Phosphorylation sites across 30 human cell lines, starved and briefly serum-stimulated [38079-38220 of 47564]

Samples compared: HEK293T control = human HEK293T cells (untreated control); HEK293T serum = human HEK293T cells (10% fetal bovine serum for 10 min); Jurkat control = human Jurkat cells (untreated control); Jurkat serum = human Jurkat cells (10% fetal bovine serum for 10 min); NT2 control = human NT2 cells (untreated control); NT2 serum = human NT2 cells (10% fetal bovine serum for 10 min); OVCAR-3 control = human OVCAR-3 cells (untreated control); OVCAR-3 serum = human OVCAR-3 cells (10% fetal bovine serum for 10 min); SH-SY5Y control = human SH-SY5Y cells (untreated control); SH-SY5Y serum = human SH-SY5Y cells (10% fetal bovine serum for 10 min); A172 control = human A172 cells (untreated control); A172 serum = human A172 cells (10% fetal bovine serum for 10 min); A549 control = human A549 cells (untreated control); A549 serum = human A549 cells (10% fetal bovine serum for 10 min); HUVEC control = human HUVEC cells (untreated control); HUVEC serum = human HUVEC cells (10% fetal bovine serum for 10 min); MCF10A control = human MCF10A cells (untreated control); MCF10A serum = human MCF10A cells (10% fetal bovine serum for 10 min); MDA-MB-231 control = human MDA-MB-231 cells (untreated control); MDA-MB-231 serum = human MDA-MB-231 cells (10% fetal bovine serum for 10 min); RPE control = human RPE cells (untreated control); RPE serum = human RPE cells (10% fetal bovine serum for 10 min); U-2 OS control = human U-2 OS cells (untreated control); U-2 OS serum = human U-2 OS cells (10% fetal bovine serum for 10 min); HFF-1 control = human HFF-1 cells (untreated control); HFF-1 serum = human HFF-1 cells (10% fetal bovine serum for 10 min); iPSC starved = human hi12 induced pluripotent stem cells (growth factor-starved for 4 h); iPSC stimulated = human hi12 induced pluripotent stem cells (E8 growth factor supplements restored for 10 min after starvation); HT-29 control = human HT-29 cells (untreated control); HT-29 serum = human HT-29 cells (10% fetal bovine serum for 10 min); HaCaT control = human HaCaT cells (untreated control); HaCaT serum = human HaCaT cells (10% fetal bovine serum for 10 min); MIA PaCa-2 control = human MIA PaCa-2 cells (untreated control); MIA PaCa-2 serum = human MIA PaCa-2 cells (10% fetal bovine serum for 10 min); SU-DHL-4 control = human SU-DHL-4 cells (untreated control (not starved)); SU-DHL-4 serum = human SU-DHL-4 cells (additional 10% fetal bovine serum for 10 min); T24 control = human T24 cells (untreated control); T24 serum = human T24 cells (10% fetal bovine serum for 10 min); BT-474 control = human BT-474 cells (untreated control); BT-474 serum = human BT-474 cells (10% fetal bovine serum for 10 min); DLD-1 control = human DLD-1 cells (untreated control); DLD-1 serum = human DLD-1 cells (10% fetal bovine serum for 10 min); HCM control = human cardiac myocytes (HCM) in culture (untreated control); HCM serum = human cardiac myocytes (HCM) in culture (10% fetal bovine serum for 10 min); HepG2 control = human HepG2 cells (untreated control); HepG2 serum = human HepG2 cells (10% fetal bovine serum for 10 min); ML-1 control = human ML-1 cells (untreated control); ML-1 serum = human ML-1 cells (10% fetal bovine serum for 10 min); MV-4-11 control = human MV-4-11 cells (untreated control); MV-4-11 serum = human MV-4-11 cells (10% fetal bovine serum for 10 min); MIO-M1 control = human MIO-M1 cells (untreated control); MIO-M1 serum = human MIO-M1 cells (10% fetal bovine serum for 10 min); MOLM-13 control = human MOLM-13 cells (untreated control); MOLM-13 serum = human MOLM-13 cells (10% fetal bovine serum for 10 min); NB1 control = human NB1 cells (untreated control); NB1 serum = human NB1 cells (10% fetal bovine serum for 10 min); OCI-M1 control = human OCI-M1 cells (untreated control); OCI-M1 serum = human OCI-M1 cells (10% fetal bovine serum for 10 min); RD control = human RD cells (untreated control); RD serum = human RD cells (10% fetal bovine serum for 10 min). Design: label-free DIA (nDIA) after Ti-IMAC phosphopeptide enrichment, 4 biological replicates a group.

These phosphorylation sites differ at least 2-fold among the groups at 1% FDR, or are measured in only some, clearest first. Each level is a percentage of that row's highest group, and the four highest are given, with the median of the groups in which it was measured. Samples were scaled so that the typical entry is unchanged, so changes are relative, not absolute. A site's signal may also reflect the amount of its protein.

Gene	Site	Accession	Description	Levels
CNK3/IPCEF1	S355	G9CGD6	CNK3/IPCEF1 fusion protein	HFF-1 serum (100), OCI-M1 serum (83), HepG2 serum (71), OCI-M1 control (43), median of 10 (19)
TAB3	S492	Q8N5C8	TGF-beta-activated kinase 1 and MAP3K7-binding protein 3	HaCaT serum (100), MIO-M1 serum (89), Jurkat control (89), Jurkat serum (85), median of 18 (25)
GRIPAP1	S669	Q4V328	GRIP1-associated protein 1	MDA-MB-231 control (100), NB1 serum (65), MDA-MB-231 serum (52), NB1 control (52), median of 6 (52)
ALX1	Y252	Q15699	ALX homeobox protein 1	HUVEC serum (100), HUVEC control (57), RD control (46), RD serum (40), median of 12 (30)
CDK13	Y351	Q14004	Cyclin-dependent kinase 13	SU-DHL-4 serum (100), SU-DHL-4 control (33), OVCAR-3 control (20), SH-SY5Y control (16), median of 8 (11)
MYO6	T1075	Q9UM54	Unconventional myosin-VI	RD serum (100), RD control (92), HT-29 control (38), HT-29 serum (23), median of 6 (23)
MAP1B	S1248	P46821	Microtubule-associated protein 1B	SH-SY5Y control (100), SH-SY5Y serum (95), NB1 control (69), A172 control (50), median of 10 (24)
ARHGAP45	S825	Q92619	Rho GTPase-activating protein 45	MOLM-13 serum (100), MOLM-13 control (87), MV-4-11 serum (26), SU-DHL-4 serum (7), median of 6 (7)
LMO7	S318	Q8WWI1	LIM domain only protein 7	MIO-M1 serum (100), MIO-M1 control (23), A172 serum (14), DLD-1 control (8), median of 6 (8)
GTF3C2	S85	Q8WUA4	General transcription factor 3C polypeptide 2	HEK293T serum (100), Jurkat serum (88), MV-4-11 control (85), Jurkat control (80), median of 16 (45)
HNRNPK	T118	P61978	Heterogeneous nuclear ribonucleoprotein K	iPSC starved (100), iPSC stimulated (2)
AAAS	S525	Q9NRG9	Aladin	OVCAR-3 serum (100), OVCAR-3 control (2)
KIF20A	S41	O95235	Kinesin-like protein KIF20A	NT2 serum (100), RD control (93), NT2 control (79), iPSC stimulated (72), median of 20 (38)
RBM19	S489	Q9Y4C8	Probable RNA-binding protein 19	MIA PaCa-2 control (100), MIA PaCa-2 serum (93), HEK293T serum (73), HEK293T control (71), median of 16 (42)
ARMC1	S4	Q9NVT9	Armadillo repeat-containing protein 1	Jurkat serum (100), NB1 serum (79), NB1 control (78), Jurkat control (73), median of 22 (45)
NUP153	T996	P49790	Nuclear pore complex protein Nup153	MCF10A serum (100), DLD-1 serum (97), HepG2 serum (96), ML-1 serum (87), median of 16 (41)
BAIAP2	T392	Q9UQB8	BAR/IMD domain-containing adapter protein 2	OVCAR-3 control (100), HT-29 serum (85), HT-29 control (82), OVCAR-3 serum (66), median of 12 (22)
RGS12	S483	O14924	Regulator of G-protein signaling 12	RD serum (100), U-2 OS serum (88), MV-4-11 serum (63), MV-4-11 control (57), median of 18 (22)
TMEM63A	Y752	O94886	Mechanosensitive cation channel TMEM63A	MIA PaCa-2 serum (100), MIA PaCa-2 control (94), RPE control (80), RPE serum (72), median of 16 (39)
SMAD6	S274	O43541	Mothers against decapentaplegic homolog 6	ML-1 control (100), ML-1 serum (45), OVCAR-3 control (22), A549 control (17), median of 8 (15)
NADK	T73	O95544	NAD kinase	HT-29 serum (100), HT-29 control (85), DLD-1 control (38), DLD-1 serum (35), median of 12 (21)
SOWAHB	S741	A6NEL2	Ankyrin repeat domain-containing protein SOWAHB	OVCAR-3 control (100), DLD-1 control (56), HT-29 control (38), HT-29 serum (30), median of 10 (23)
FMNL3	S624	Q8IVF7	Formin-like protein 3	MIO-M1 serum (100), MIO-M1 control (29), RPE serum (6), RPE control (5)
CILK1	T157	Q9UPZ9	Serine/threonine-protein kinase ICK	RPE control (100), RPE serum (76), U-2 OS serum (52), U-2 OS control (28), median of 6 (28)
TEC	S378	P42680	Tyrosine-protein kinase Tec	OVCAR-3 serum (100), OCI-M1 serum (98), OCI-M1 control (91), MOLM-13 serum (30), median of 6 (30)
WDR13	Y117	Q9H1Z4	WD repeat-containing protein 13	HaCaT control (100), HaCaT serum (22), BT-474 control (22), BT-474 serum (11), median of 6 (11)
TP53BP1	S784	Q12888	TP53-binding protein 1	U-2 OS serum (100), U-2 OS control (2)
CPNE8	T557	Q86YQ8	Copine-8	MOLM-13 control (100), MDA-MB-231 serum (51), MDA-MB-231 control (46), RD control (43), median of 6 (43)
PRPF40A	S938	O75400	Pre-mRNA-processing factor 40 homolog A	U-2 OS serum (100), MOLM-13 serum (98), MOLM-13 control (97), Jurkat serum (71), median of 16 (25)
PCDHA4	S852	Q9UN74	Protocadherin alpha-4	NB1 serum (100), ML-1 serum (57), NB1 control (36), ML-1 control (6)
NEURL1B	S271	A8MQ27	E3 ubiquitin-protein ligase NEURL1B	U-2 OS control (100), U-2 OS serum (86), MIO-M1 control (16), T24 control (14), median of 8 (13)
RNF38	Y144	Q9H0F5	E3 ubiquitin-protein ligase RNF38	NT2 serum (100), NT2 control (41), Jurkat control (21), SU-DHL-4 control (16), median of 6 (16)
BRCA2	S2095	P51587	Breast cancer type 2 susceptibility protein	MOLM-13 serum (100), MOLM-13 control (93), iPSC stimulated (81), iPSC starved (81), median of 28 (32)
CKAP5	S1964	Q14008	Cytoskeleton-associated protein 5	HCM control (100), HCM serum (71), MIO-M1 serum (39), MIO-M1 control (30), median of 8 (29)
MEFV	S179	O15553	Pyrin	MV-4-11 serum (100), MV-4-11 control (94), MOLM-13 control (15), MOLM-13 serum (12)
NPM1	T234	P06748	Nucleophosmin	OVCAR-3 serum (100), OVCAR-3 control (87), U-2 OS control (49), Jurkat serum (48), median of 12 (34)
GPRC5C	Y414	Q9NQ84	G-protein coupled receptor family C group 5 member C	A549 control (100), A549 serum (82), MCF10A serum (12), MCF10A control (5)
MAP6	S793	Q96JE9	Microtubule-associated protein 6	NB1 control (100), NB1 serum (76), A172 serum (29), A172 control (4)
CD7	S228	P09564	T-cell antigen CD7	HepG2 control (100), HepG2 serum (48), Jurkat serum (8), Jurkat control (4)
UTRN	S2674	P46939	Utrophin	HepG2 control (100), HepG2 serum (76), HCM control (43), HCM serum (30), median of 6 (30)
TCF7L1	S558	Q9HCS4	Transcription factor 7-like 1	iPSC stimulated (100), iPSC starved (88), NT2 control (18), NT2 serum (10)
NDC1	T449	Q9BTX1	Nucleoporin NDC1	OCI-M1 control (100), OCI-M1 serum (33), HCM serum (22), HCM control (16), median of 14 (10)
ZFYVE19	S300	Q96K21	Abscission/NoCut checkpoint regulator	ML-1 serum (100), ML-1 control (45), T24 serum (30), A172 serum (5), median of 6 (5)
KDM2A	S394	Q9Y2K7	Lysine-specific demethylase 2A	HaCaT control (100), BT-474 control (91), BT-474 serum (90), DLD-1 serum (85), median of 18 (42)
MAGEL2	S12	Q9UJ55	MAGE-like protein 2	RD control (100), RD serum (93), ML-1 serum (52), ML-1 control (50), median of 10 (30)
UBXN7	S106	O94888	UBX domain-containing protein 7	MIA PaCa-2 serum (100), HEK293T serum (91), HEK293T control (88), NT2 control (69), median of 20 (38)
TSHZ3	S92	Q63HK5	Teashirt homolog 3	RD serum (100), RD control (76), iPSC stimulated (19), U-2 OS control (18), median of 10 (9)
VPS9D1	T352	Q9Y2B5	VPS9 domain-containing protein 1	HUVEC serum (100), HFF-1 control (83), HUVEC control (80), RPE serum (49), median of 12 (33)
LOC728743	S11	B7ZLF3	C2H2-type domain-containing protein	NT2 serum (100), NT2 control (1)
TMEM94	Y369	Q12767	Transmembrane protein 94	MIA PaCa-2 serum (100), NT2 serum (97), SH-SY5Y serum (68), ML-1 control (64), median of 12 (32)
L1TD1	Y513	Q5T7N2	LINE-1 type transposase domain-containing protein 1	iPSC starved (100), iPSC stimulated (2)
FAM199X	S362	Q6PEV8	Protein FAM199X	iPSC starved (100), iPSC stimulated (64), BT-474 serum (43), HEK293T control (37), median of 14 (26)
MPHOSPH8	Y716	Q99549	M-phase phosphoprotein 8	SU-DHL-4 control (100), SU-DHL-4 serum (93), MOLM-13 control (30), MOLM-13 serum (22), median of 6 (22)
CARMIL1	S960	Q5VZK9	F-actin-uncapping protein LRRC16A	MCF10A serum (100), MCF10A control (38), HFF-1 serum (31), BT-474 serum (30), median of 16 (22)
TP53BP1	S359	Q12888	TP53-binding protein 1	OVCAR-3 serum (100), OVCAR-3 control (3)
MICAL2	S1149	O94851	[F-actin]-monooxygenase MICAL2	HaCaT serum (100), HaCaT control (70), OCI-M1 serum (57), OVCAR-3 serum (51), median of 10 (42)
SRGAP2	S905	O75044	SLIT-ROBO Rho GTPase-activating protein 2	NB1 serum (100), NT2 serum (72), NB1 control (49), ML-1 control (44), median of 10 (27)
PCLO	Y1365	Q9Y6V0	Protein piccolo	NB1 control (100), NB1 serum (36), U-2 OS serum (18), SH-SY5Y control (16), median of 8 (7)
EPB41	T378	P11171	Protein 4.1	OCI-M1 control (100), OCI-M1 serum (91), SH-SY5Y serum (17), SH-SY5Y control (9)
SHANK2	S1310	Q9UPX8	SH3 and multiple ankyrin repeat domains protein 2	BT-474 control (100), NT2 control (27), BT-474 serum (19), NT2 serum (5)
ANKRD17	Y798	O75179	Ankyrin repeat domain-containing protein 17	RPE serum (100), HCM control (34), HCM serum (10), MIO-M1 serum (9), median of 8 (8)
DST	S2933	Q03001	Dystonin	T24 serum (100), iPSC stimulated (36), iPSC starved (12), T24 control (2)
CAVIN2	S32	O95810	Caveolae-associated protein 2	HUVEC control (100), HUVEC serum (72), T24 serum (5), T24 control (4)
BMS1	S188	Q14692	Ribosome biogenesis protein BMS1 homolog	MOLM-13 serum (100), MOLM-13 control (95), OCI-M1 serum (63), OCI-M1 control (54), median of 6 (54)
RBM10	S710	P98175	RNA-binding protein 10	HCM control (100), RD control (23), ML-1 control (15), RD serum (4), median of 6 (4)
DCTN2	T98	Q13561	Dynactin subunit 2	U-2 OS serum (100), U-2 OS control (84), OCI-M1 control (81), MDA-MB-231 control (75), median of 20 (43)
FLNC	T1633	Q14315	Filamin-C	HUVEC serum (100), HUVEC control (100), MIO-M1 serum (85), MIO-M1 control (84), median of 8 (76)
PIP4K2A	T3	P48426	Phosphatidylinositol 5-phosphate 4-kinase type-2 alpha	OCI-M1 control (100), OCI-M1 serum (71), iPSC stimulated (33), Jurkat serum (22), median of 6 (22)
PRR11	S47	Q96HE9	Proline-rich protein 11	BT-474 control (100), BT-474 serum (92), MDA-MB-231 control (56), MDA-MB-231 serum (34), median of 6 (34)
ARFGEF1	S664	Q9Y6D6	Brefeldin A-inhibited guanine nucleotide-exchange protein 1	MOLM-13 control (100), MOLM-13 serum (72), NT2 serum (36), NT2 control (1)
TOGARAM1	S1076	Q9Y4F4	TOG array regulator of axonemal microtubules protein 1	T24 serum (100), HCM serum (82), RPE serum (63), RPE control (11), median of 6 (11)
MINK1	T1323	Q8N4C8	Misshapen-like kinase 1	HCM control (100), HFF-1 control (93), HCM serum (91), MIO-M1 control (68), median of 32 (26)
PARD3B	S190	Q8TEW8	Partitioning defective 3 homolog B	HFF-1 serum (100), HFF-1 control (2)
RPAP2	S352	Q8IXW5	Putative RNA polymerase II subunit B1 CTD phosphatase RPAP2	HEK293T serum (100), ML-1 serum (54), HEK293T control (20), ML-1 control (4)
ATXN7L1	S116	Q9ULK2	Ataxin-7-like protein 1	MCF10A control (100), MCF10A serum (3)
TAF6L	S491	Q9Y6J9	TAF6-like RNA polymerase II p300/CBP-associated factor-associated factor 65 kDa subunit 6L	A549 control (100), MOLM-13 control (42), A549 serum (41), MOLM-13 serum (26), median of 6 (26)
PER3	T992	P56645	Period circadian protein homolog 3	RPE serum (100), RPE control (81), HUVEC serum (43), U-2 OS serum (24), median of 8 (13)
TLN1	T430	Q9Y490	Talin-1	HFF-1 control (100), HCM control (77), HCM serum (64), ML-1 control (17), median of 8 (16)
MSH6	S668	P52701	DNA mismatch repair protein Msh6	SU-DHL-4 serum (100), SU-DHL-4 control (96), NT2 control (82), MOLM-13 control (45), median of 10 (35)
AHCTF1	S1250	Q8WYP5	Protein ELYS	ML-1 serum (100), SH-SY5Y serum (58), SH-SY5Y control (48), HEK293T serum (36), median of 14 (17)
EIF2AK4	S254	Q9P2K8	eIF-2-alpha kinase GCN2	iPSC stimulated (100), ML-1 control (78), ML-1 serum (63), U-2 OS serum (62), median of 8 (44)
HUWE1	S2940	Q7Z6Z7	E3 ubiquitin-protein ligase HUWE1	NT2 serum (100), HaCaT serum (93), SU-DHL-4 serum (92), NT2 control (82), median of 12 (48)
ZNF835	S66	Q9Y2P0	Zinc finger protein 835	OCI-M1 control (100), SH-SY5Y control (70), OCI-M1 serum (26), SH-SY5Y serum (4)
SF3B1	S259	O75533	Splicing factor 3B subunit 1	U-2 OS serum (100), SH-SY5Y control (95), T24 serum (93), SH-SY5Y serum (92), median of 16 (33)
OSBPL2	S39	Q9H1P3	Oxysterol-binding protein-related protein 2	HaCaT serum (100), HaCaT control (24), SH-SY5Y control (3), SH-SY5Y serum (3)
KLHL13	T642	Q9P2N7	Kelch-like protein 13	ML-1 serum (100), HaCaT control (9), OVCAR-3 control (8), HaCaT serum (6), median of 6 (6)
SORBS3	S373	O60504	Vinexin	HEK293T control (100), NT2 control (93), SH-SY5Y control (89), MIA PaCa-2 control (80), median of 16 (35)
PIAS1	Y99	O75925	E3 SUMO-protein ligase PIAS1	MV-4-11 serum (100), MV-4-11 control (84), NB1 control (37), NB1 serum (31), median of 12 (21)
WDR6	T555	Q9NNW5	tRNA (34-2'-O)-methyltransferase regulator WDR6	Jurkat control (100), HepG2 serum (90), Jurkat serum (89), MIA PaCa-2 control (56), median of 14 (18)
AMPH	S295	P49418	Amphiphysin	MIO-M1 control (100), A172 control (42), A172 serum (29), MIO-M1 serum (9)
CDC25B	S470	P30305	M-phase inducer phosphatase 2	T24 control (100), T24 serum (90), Jurkat serum (27), MIO-M1 control (17), median of 14 (11)
CTNNA2	T37	P26232	Catenin alpha-2	HFF-1 control (100), HFF-1 serum (69), U-2 OS control (16), U-2 OS serum (9)
KMT2C	T2008	Q8NEZ4	Histone-lysine N-methyltransferase 2C	SH-SY5Y control (100), SH-SY5Y serum (88), HaCaT serum (31), HaCaT control (3)
ZMYM3	S1049	Q14202	Zinc finger MYM-type protein 3	NT2 serum (100), U-2 OS control (62), U-2 OS serum (60), NT2 control (54), median of 12 (35)
BOD1L1	S2475	Q8NFC6	Biorientation of chromosomes in cell division protein 1-like 1	Jurkat serum (100), SU-DHL-4 control (94), A549 control (91), Jurkat control (84), median of 58 (45)
CEP350	S2174	Q5VT06	Centrosome-associated protein 350	MCF10A serum (100), MCF10A control (99), MDA-MB-231 serum (12), MDA-MB-231 control (4)
SAE1	T72	Q9UBE0	SUMO-activating enzyme subunit 1	MOLM-13 serum (100), MOLM-13 control (90), OCI-M1 serum (33), OCI-M1 control (2)
HMGCS1	T471	Q01581	Hydroxymethylglutaryl-CoA synthase, cytoplasmic	iPSC stimulated (100), Jurkat serum (72), iPSC starved (44), Jurkat control (2)
SRRM2	S913	Q9UQ35	Serine/arginine repetitive matrix protein 2	HEK293T control (100), Jurkat control (83), Jurkat serum (16), HEK293T serum (7)
HAND1	S81	O96004	Heart- and neural crest derivatives-expressed protein 1	SH-SY5Y serum (100), SH-SY5Y control (82), NB1 control (19), NB1 serum (14)
MICAL3	T1574	Q7RTP6	[F-actin]-monooxygenase MICAL3	NB1 control (100), ML-1 serum (91), ML-1 control (88), HaCaT serum (76), median of 28 (30)
CORO1A	S426	P31146	Coronin-1A	SU-DHL-4 control (100), SU-DHL-4 serum (95), MV-4-11 control (19), MV-4-11 serum (18)
DSG3	S860	P32926	Desmoglein-3	MCF10A serum (100), MCF10A control (97), HaCaT serum (9), HaCaT control (6)
NHSL1	S1274	Q5SYE7	NHS-like protein 1	OVCAR-3 serum (100), HaCaT serum (80), NT2 control (25), HaCaT control (20), median of 6 (20)
RNF208	T91	Q9H0X6	RING finger protein 208	HepG2 serum (100), HepG2 control (93), NB1 serum (66), BT-474 control (59), median of 10 (42)
PDLIM2	T257	Q96JY6	PDZ and LIM domain protein 2	HFF-1 control (100), HCM serum (76), HCM control (74), OVCAR-3 control (71), median of 18 (38)
STX6	S127	O43752	Syntaxin-6	A549 serum (100), HaCaT control (90), NB1 control (81), HaCaT serum (39), median of 14 (13)
STMN1	S94	P16949	Stathmin	Jurkat control (100), MV-4-11 serum (69), Jurkat serum (19), MV-4-11 control (2)
POLR1F	S242	Q3B726	DNA-directed RNA polymerase I subunit RPA43	MIA PaCa-2 serum (100), SU-DHL-4 serum (99), Jurkat control (69), T24 control (68), median of 14 (42)
RPL9	S182	P32969	Large ribosomal subunit protein uL6	MOLM-13 serum (100), MOLM-13 control (94), MV-4-11 control (41), Jurkat control (15), median of 8 (8)
ACAA1	S291	P09110	3-ketoacyl-CoA thiolase, peroxisomal	MCF10A control (100), MCF10A serum (91), HepG2 control (20), HepG2 serum (13), median of 8 (9)
XRN1	S1215	Q8IZH2	5'-3' exoribonuclease 1	MIO-M1 control (100), BT-474 serum (92), RD control (92), A172 serum (90), median of 32 (50)
RPS6KA4	Y359	O75676	Ribosomal protein S6 kinase alpha-4	MCF10A serum (100), MIA PaCa-2 serum (17), MIA PaCa-2 control (5), MCF10A control (3)
MDM4	S367	O15151	Protein Mdm4	NB1 serum (100), NB1 control (89), SU-DHL-4 control (41), SU-DHL-4 serum (40), median of 6 (40)
SYNE2	S841	Q8WXH0	Nesprin-2	NB1 serum (100), NB1 control (99), BT-474 serum (55), BT-474 control (42), median of 6 (42)
NES	S638	P48681	Nestin	A172 serum (100), A172 control (60), HFF-1 serum (44), iPSC stimulated (41), median of 10 (37)
IRF6	S413	O14896	Interferon regulatory factor 6	HaCaT serum (100), MCF10A serum (43), HaCaT control (20), MCF10A control (6)
SLTM	S999	Q9NWH9	SAFB-like transcription modulator	SU-DHL-4 control (100), SU-DHL-4 serum (62), SH-SY5Y control (50), SH-SY5Y serum (44), median of 6 (44)
NHS	S1499	Q6T4R5	Actin remodeling regulator NHS	DLD-1 control (100), T24 control (83), A549 control (73), DLD-1 serum (63), median of 12 (57)
SHROOM3	Y321	Q8TF72	Protein Shroom3	HFF-1 serum (100), DLD-1 control (94), ML-1 serum (72), ML-1 control (54), median of 12 (26)
C2CD3	S2018	Q4AC94	C2 domain-containing protein 3	OVCAR-3 serum (100), OVCAR-3 control (53), A172 serum (46), SU-DHL-4 serum (41), median of 8 (38)
CMTR1	S66	Q8N1G2	Cap-specific mRNA (nucleoside-2'-O-)-methyltransferase 1	U-2 OS serum (100), HEK293T serum (74), T24 serum (63), U-2 OS control (56), median of 34 (30)
DCLK1	S720	O15075	Serine/threonine-protein kinase DCLK1	SH-SY5Y serum (100), MIO-M1 serum (18), MIO-M1 control (12), SH-SY5Y control (2)
RSAD1	S30	Q9HA92	Radical S-adenosyl methionine domain-containing protein 1, mitochondrial	Jurkat control (100), Jurkat serum (84), SH-SY5Y control (9), BT-474 control (8), median of 6 (8)
PCNT	S1006	O95613	Pericentrin	MOLM-13 control (100), MOLM-13 serum (60), HepG2 control (51), MIO-M1 serum (38), median of 14 (20)
CORO1A	S240	P31146	Coronin-1A	MV-4-11 serum (100), Jurkat control (74), SU-DHL-4 control (69), SU-DHL-4 serum (66), median of 8 (53)
HIVEP2	S439	P31629	Transcription factor HIVEP2	HCM control (100), HEK293T control (30), MCF10A serum (24), BT-474 control (24), median of 12 (15)
NFATC1	S290	O95644	Nuclear factor of activated T-cells, cytoplasmic 1	SU-DHL-4 serum (100), MV-4-11 serum (82), SU-DHL-4 control (46), MV-4-11 control (5)
ZC3H4	S908	Q9UPT8	Zinc finger CCCH domain-containing protein 4	NT2 control (100), iPSC starved (94), iPSC stimulated (93), NT2 serum (87), median of 60 (42)
ZNF469	T425	Q96JG9	Zinc finger protein 469	HFF-1 control (100), HUVEC control (37), HCM serum (28), HFF-1 serum (27), median of 10 (17)
NUP214	S651	P35658	Nuclear pore complex protein Nup214	iPSC stimulated (100), NT2 control (96), iPSC starved (76), RD control (64), median of 10 (27)
RAB10	S181	P61026	Ras-related protein Rab-10	MV-4-11 control (100), U-2 OS serum (58), MV-4-11 serum (26), MDA-MB-231 serum (21), median of 8 (16)
INTS13	S623	Q9NVM9	Integrator complex subunit 13	U-2 OS serum (100), OVCAR-3 serum (56), SU-DHL-4 serum (52), Jurkat serum (51), median of 20 (16)
KIF22	S140	Q14807	Kinesin-like protein KIF22	SU-DHL-4 serum (100), SU-DHL-4 control (97), MOLM-13 control (67), MOLM-13 serum (67), median of 6 (67)
MTBP	S753	Q96DY7	Mdm2-binding protein	HT-29 serum (100), HT-29 control (3)
NFAT5	T241	O94916	Nuclear factor of activated T-cells 5	SH-SY5Y serum (100), SH-SY5Y control (2)
CEP57L1	S49	Q8IYX8	Centrosomal protein CEP57L1	OCI-M1 serum (100), Jurkat serum (63), OCI-M1 control (59), T24 control (28), median of 8 (26)
REPS1	S667	Q96D71	RalBP1-associated Eps domain-containing protein 1	HaCaT serum (100), T24 control (80), HEK293T control (15), HEK293T serum (10), median of 8 (8)
CAD	S10	P27708	Multifunctional protein CAD	SU-DHL-4 control (100), SU-DHL-4 serum (73), MOLM-13 serum (50), MOLM-13 control (32), median of 6 (32)
ADCY9	S582	O60503	Adenylate cyclase type 9	NB1 control (100), OVCAR-3 control (100), RD control (78), RD serum (33), median of 10 (21)
CEP72	S382	Q9P209	Centrosomal protein of 72 kDa	SU-DHL-4 serum (100), Jurkat control (92), SU-DHL-4 control (52), T24 serum (51), median of 10 (28)
HRNR	S1948	Q86YZ3	Hornerin	HaCaT control (100), HaCaT serum (72), SU-DHL-4 control (65), HCM serum (63), median of 30 (23)